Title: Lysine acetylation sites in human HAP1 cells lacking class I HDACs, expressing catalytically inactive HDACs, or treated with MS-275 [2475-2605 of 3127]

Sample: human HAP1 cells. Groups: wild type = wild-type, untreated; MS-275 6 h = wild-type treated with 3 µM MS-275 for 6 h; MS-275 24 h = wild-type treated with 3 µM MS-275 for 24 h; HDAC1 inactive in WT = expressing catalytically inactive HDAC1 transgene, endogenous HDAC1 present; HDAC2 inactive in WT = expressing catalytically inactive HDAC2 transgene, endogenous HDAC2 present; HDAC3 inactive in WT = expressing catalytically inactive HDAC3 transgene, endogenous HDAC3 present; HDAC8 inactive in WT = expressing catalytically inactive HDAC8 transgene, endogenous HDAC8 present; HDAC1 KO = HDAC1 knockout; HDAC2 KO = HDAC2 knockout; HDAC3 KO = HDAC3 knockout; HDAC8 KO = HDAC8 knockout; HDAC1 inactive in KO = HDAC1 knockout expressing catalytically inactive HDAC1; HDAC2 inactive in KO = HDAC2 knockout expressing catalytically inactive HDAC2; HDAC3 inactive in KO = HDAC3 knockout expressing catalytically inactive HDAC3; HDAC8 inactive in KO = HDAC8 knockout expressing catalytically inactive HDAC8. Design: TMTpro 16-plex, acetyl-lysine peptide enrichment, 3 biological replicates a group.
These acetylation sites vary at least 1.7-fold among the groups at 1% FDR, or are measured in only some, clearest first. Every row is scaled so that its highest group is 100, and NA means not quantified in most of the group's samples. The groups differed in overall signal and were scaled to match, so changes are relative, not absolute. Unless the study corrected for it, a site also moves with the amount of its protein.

Gene name	Site	Accession	wild type	MS-275 6 h	MS-275 24 h	HDAC1 inactive in WT	HDAC2 inactive in WT	HDAC3 inactive in WT	HDAC8 inactive in WT	HDAC1 KO	HDAC2 KO	HDAC3 KO	HDAC8 KO	HDAC1 inactive in KO	HDAC2 inactive in KO	HDAC3 inactive in KO	HDAC8 inactive in KO
RPA2	K265	P15927	69	77	73	69	66	57	71	73	100	49	74	71	66	46	68
PSMA7	K236	O14818	83	86	81	88	66	72	80	74	88	64	71	100	73	57	92
TCF20	K555	Q9UGU0	66	60	53	73	79	83	53	53	56	83	48	72	97	100	62
ARFGAP2	K222	Q8N6H7	84	88	81	100	82	83	61	55	56	71	52	59	89	67	70
ZNF691	K196	Q5VV52	69	63	71	75	79	81	61	53	51	86	59	79	91	100	68
KMT2D	K2086	O14686	72	86	85	89	75	90	55	60	50	80	53	76	100	90	71
KDM3B	K449	Q7LBC6	72	89	76	91	84	84	61	60	60	84	53	75	100	89	72
NPAT	K1082	Q14207	72	71	49	61	66	86	68	70	55	84	68	67	91	100	56
MDH2	K74	P40926	79	91	81	73	59	48	75	76	100	47	60	79	59	49	67
MAD2L2	K190	Q9UI95	65	55	57	67	67	73	59	65	54	94	62	68	81	100	70
NUMA1	K1624	Q14980	72	60	54	72	69	96	81	57	60	87	71	80	91	100	79
SART1	K678	O43290	70	68	58	61	74	86	70	77	75	100	79	81	79	90	78
RBBP6	K130	Q7Z6E9	67	52	51	58	61	86	60	51	49	89	57	52	67	100	67
RPL35A	K52	P18077	99	100	90	79	79	77	85	75	68	71	76	66	55	68	65
MAPRE1	K66	Q15691	87	90	100	79	70	62	80	89	96	60	77	74	74	54	78
SYAP1	K70	Q96A49	87	80	65	62	55	81	54	65	42	100	54	45	54	80	66
MED12	K1661	Q93074	60	65	55	79	84	67	62	47	54	47	50	82	100	58	63
NAA50	K37	Q9GZZ1	83	67	87	76	78	90	66	61	45	82	63	63	78	100	72
CUL5	K194	Q93034	83	84	77	85	87	67	100	83	92	88	99	85	80	76	52
MPHOSPH10	K455	O00566	72	74	67	59	65	76	65	82	75	100	69	74	56	90	80
LMNA	K311	P02545	90	93	81	68	73	67	93	99	84	57	100	66	67	64	81
HSP90AA1	K245	P07900	97	85	100	73	79	78	84	84	69	73	72	58	57	69	71
TCF20	K619	Q9UGU0	62	55	57	73	77	77	76	50	64	88	53	81	100	90	65
BACC1	K132	Q8IXM2	65	77	61	73	61	86	54	57	61	82	50	64	79	81	100
SOBP	K756	A7XYQ1	71	91	100	100	84	69	62	60	62	54	58	85	85	59	50
GLYR1	K135	Q49A26	74	68	90	85	76	88	67	55	52	91	59	86	98	100	70
ZFHX4	K520	Q86UP3	83	77	56	100	86	80	77	76	64	49	74	95	92	62	84
MRPS35	K208	P82673	89	87	72	74	79	62	96	90	97	59	94	100	68	56	81
SNU13	K20	P55769	71	76	69	59	56	83	72	83	81	100	74	76	59	91	69
RPL23A	K123	P62750	90	87	87	65	66	61	83	100	87	67	86	61	52	56	72
GTF3C4	K633	Q9UKN8	82	86	88	86	72	94	56	61	57	85	65	75	88	100	69
NCOA2	K785	Q15596	74	55	60	94	100	92	78	53	51	58	71	83	91	65	75
TM9SF3	K70	Q9HD45	66	67	62	57	64	52	77	100	99	72	93	73	70	59	76
PRKDC	K3260	P78527	58	62	55	60	66	68	67	72	100	79	69	70	78	72	68
DYNC1LI1	K175	Q9Y6G9	77	88	87	80	75	70	83	81	100	65	75	78	77	57	71
RBBP5	K500	Q15291	58	50	59	74	71	68	53	48	48	63	53	76	100	70	61
RSF1	K645	Q96T23	68	64	48	84	76	85	72	66	66	72	76	82	100	78	79
IMMT	K211	Q16891	76	79	83	73	74	74	89	89	100	70	82	87	68	57	67
GTPBP1	K243	O00178	95	90	90	93	91	70	100	73	87	66	84	83	70	58	75
JADE1	K380	Q6IE81	67	51	45	77	77	76	65	55	56	80	62	92	100	83	68
FAU	K92	P62861	74	69	78	67	63	84	70	69	57	100	64	59	74	85	74
EP300	K1045	Q09472	67	61	43	61	62	100	55	49	52	86	51	59	66	83	70
SMARCA4	K1433	P51532	68	62	63	88	78	100	68	59	52	79	46	67	71	97	71
CD2AP	K359	Q9Y5K6	73	72	80	58	63	74	53	59	54	100	54	57	79	82	60
HMGCS1	K409	Q01581	82	81	100	64	73	92	84	69	55	65	73	67	60	67	72
PUM3	K76	Q15397	74	60	70	69	61	100	54	66	49	78	72	72	66	100	86
NDUFAF2	K93	Q8N183	78	87	90	79	69	61	78	84	100	56	68	76	73	60	66
CSRP2	K118	Q16527	51	51	92	66	66	52	56	77	63	90	81	93	96	100	87
CTCF	K521	P49711	71	62	53	65	78	77	80	80	100	97	72	74	76	97	77
UGDH	K329	O60701	79	84	68	73	70	75	79	72	100	70	79	72	53	57	68
DDX1	K307	Q92499	76	78	75	69	72	60	76	83	100	62	78	67	64	56	68
DDX46	K255	Q7L014	94	90	68	67	63	100	78	75	62	81	65	52	76	88	82
TCOF1	K244	Q13428	62	57	63	61	56	84	58	66	53	91	59	67	84	100	75
AGPS	K347	O00116	93	100	88	73	71	63	87	86	93	58	97	89	74	62	79
FBL	K109	P22087	56	65	60	52	57	60	55	68	59	100	58	54	57	88	58
H2AC7	K96	P20671	66	70	63	68	69	60	72	91	100	55	74	78	67	51	62
JADE3	K735	Q92613	66	62	100	82	86	76	68	57	53	67	55	81	100	82	66
CWC27	K192	Q6UX04	79	75	60	78	78	75	59	55	47	65	56	73	100	78	70
PABPC4	K240	Q13310	86	100	85	68	68	66	82	86	85	73	77	68	57	62	64
BUD13	K339	Q9BRD0	71	76	54	70	57	91	61	75	64	100	65	69	93	99	82
SF3A1	K486	Q15459	81	70	48	70	71	86	69	74	57	91	74	72	94	100	84
NFKB1	K76	P19838	93	84	73	64	63	100	55	57	50	81	62	58	64	88	74
HMMR	K300	O75330	75	76	100	99	86	67	57	70	61	65	72	78	74	76	77
CLSPN	K828	Q9HAW4	78	67	46	66	70	100	71	80	47	87	77	61	90	93	94
KDM1B	K48	Q8NB78	63	74	68	79	75	80	53	66	72	56	60	90	100	61	84
UBE2M	K3	P61081	78	100	90	95	74	80	68	66	66	72	56	71	90	62	61
AMPD2	K462	Q01433	81	67	73	78	78	100	61	61	49	81	67	60	82	84	74
PHPT1	K86	Q9NRX4	97	100	95	95	75	55	79	90	100	61	68	69	67	52	63
ZNF292	K1342	O60281	68	66	49	69	73	100	64	47	60	95	54	64	80	94	59
OTX2	K107	P32243	71	96	81	91	67	100	46	55	58	74	53	90	84	81	69
ALMS1	K1102	Q8TCU4	88	81	76	73	80	100	69	64	52	100	61	58	81	81	70
QARS1	K309	P47897	95	93	98	96	96	82	99	88	94	63	94	96	100	52	80
KMT2D	K3563	O14686	63	51	53	71	71	79	61	54	51	81	66	67	80	100	68
FBL	K131	P22087	62	65	59	56	57	87	61	65	70	100	75	80	60	87	75
EP400	K345	Q96L91	74	77	42	68	65	82	65	69	66	84	64	68	100	92	76
GRSF1	K337	Q12849	76	70	100	72	72	77	57	54	52	72	56	55	80	75	74
LIG3	K883	P49916	79	84	77	92	80	96	62	61	51	80	52	79	100	93	79
VCL	K1038	P18206	76	76	100	74	68	70	75	64	51	60	68	63	64	70	76
TPX2	K512	Q9ULW0	63	67	70	57	65	79	63	79	69	91	77	76	76	100	83
HNRNPK	K405	P61978	63	68	71	75	70	86	62	56	59	94	64	71	78	100	72
NPAT	K543	Q14207	75	57	55	74	77	100	67	67	58	96	70	69	95	99	65
IDH1	K65	O75874	83	85	100	80	71	63	70	62	58	67	65	66	60	59	68
PPRC1	K1119	Q5VV67	83	74	48	58	59	76	58	71	46	96	68	56	71	100	84
FASN	K1065	P49327	97	98	81	73	72	71	90	86	100	71	80	69	55	58	86
FOXO3	K242	O43524	83	71	63	100	86	81	71	58	76	63	55	87	95	62	55
PCLAF	K24	Q15004	59	69	100	65	73	46	46	45	37	48	41	57	76	48	55
POM121	K453	Q96HA1	87	78	38	47	43	60	65	75	40	91	44	44	54	100	68
DCTN2	K102	Q13561	98	86	82	78	87	58	99	72	100	69	92	82	70	60	71
ANXA6	K63	P08133	74	80	79	82	73	58	84	76	88	54	100	77	69	56	82
CCDC82	K230	Q8N4S0	71	61	85	86	83	86	65	65	52	93	69	86	100	95	81
PLAGL2	K353	Q9UPG8	75	68	59	79	82	96	69	63	50	82	77	73	100	97	72
SMARCA4	K1365	P51532	69	74	57	66	69	82	82	81	75	93	79	77	81	100	75
RSF1	K366	Q96T23	79	63	48	82	82	89	86	66	76	77	70	91	100	92	85
AHNAK	K4118	Q09666	84	90	75	70	74	85	82	100	77	71	81	73	56	71	83
ABCB7	K614	O75027	80	87	96	83	75	65	82	92	100	76	79	78	55	70	72
DNM2	K535	P50570	65	83	85	71	63	100	59	56	57	81	57	58	64	88	73
PRR12	K348	Q9ULL5	67	75	57	70	63	100	63	69	55	94	53	62	66	91	83
CTH	K73	P32929	74	77	93	88	67	100	88	69	71	59	71	70	53	51	58
MDK	K87	P21741	63	56	57	59	72	64	54	55	51	100	87	73	67	94	83
TET2	K110	Q6N021	89	87	52	87	89	87	77	84	66	56	97	90	99	68	100
FAM120A	K12	Q9NZB2	86	85	66	83	84	79	83	89	100	55	91	86	81	58	74
SLX4	K109	Q8IY92	64	73	86	95	79	83	54	47	49	67	51	75	100	68	61
PDIA4	K211	P13667	56	63	71	63	75	75	68	79	77	100	71	88	81	95	86
CTR9	K732	Q6PD62	71	68	56	66	74	86	75	77	75	100	84	78	76	96	82
BCAR2	K511	Q05GC8	76	66	63	87	90	85	66	72	54	93	88	92	97	100	88
PHF14	K94	O94880	82	65	51	88	87	97	78	59	63	89	70	79	100	98	80
NAA50	K34	Q9GZZ1	90	71	100	83	87	91	67	65	45	81	67	64	86	97	77
FAR1	K29	Q8WVX9	68	77	82	53	58	63	58	91	73	100	87	68	63	83	76
RBMS1	K207	P29558	70	73	87	70	78	97	77	69	54	89	77	75	100	99	99
ATP1A1	K508	P05023	55	55	57	53	56	66	57	64	69	100	69	69	64	69	58
DOCK7	K1962	Q96N67	73	59	78	80	90	66	74	50	59	59	60	89	100	85	71
CDK12	K973	Q9NYV4	67	60	63	71	69	75	71	55	62	77	63	68	92	100	73
NKRF	K50	O15226	62	75	71	57	58	71	54	71	62	91	59	59	67	100	72
CKMT1A	K416	P12532	62	68	82	73	68	57	64	62	100	57	61	67	90	58	65
SELENOH	K20	Q8IZQ5	67	67	77	85	81	71	61	52	55	68	53	90	100	80	66
ZNF146	K238	Q15072	71	70	57	57	72	72	80	77	86	95	68	71	100	89	81
EXO1	K482	Q9UQ84	82	91	95	100	87	95	63	68	55	85	53	80	61	78	78
AFF4	K747	Q9UHB7	63	59	64	73	71	58	62	52	49	45	55	90	100	64	69
NPM1	K150	P06748	53	65	74	59	59	89	49	55	54	96	54	56	65	100	64
SMTN	K716	P53814	75	66	78	79	70	70	55	61	43	97	62	63	87	100	71
LRRFIP1	K314	Q32MZ4	63	74	80	68	67	91	60	56	52	83	56	60	86	100	78
PRDX1	K7	Q06830	93	89	100	85	70	78	91	76	85	93	75	65	55	75	68
RSF1	K320	Q96T23	66	52	51	78	72	79	76	47	63	67	63	89	100	69	74
HNRNPUL2	K624	Q1KMD3	65	67	56	62	67	76	77	87	100	81	80	74	87	75	74
DDX42	K194	Q86XP3	77	90	99	100	72	85	62	63	66	74	53	91	96	99	98
PIN4	K11	Q9Y237	100	89	86	76	86	77	74	59	48	55	51	59	80	81	64
NCOA6	K913	Q14686	64	57	74	65	80	76	51	49	50	75	52	75	100	85	67
DAP	K20	P51397	79	80	97	96	100	95	76	52	65	62	69	84	97	63	78
ALDH1B1	K155	P30837	65	79	79	76	74	48	67	91	92	61	84	100	77	55	79
NUP153	K886	P49790	74	68	53	59	65	100	60	80	61	94	65	66	82	97	72
PSMB4	K201	P28070	96	100	84	84	74	62	88	87	97	56	72	83	79	57	75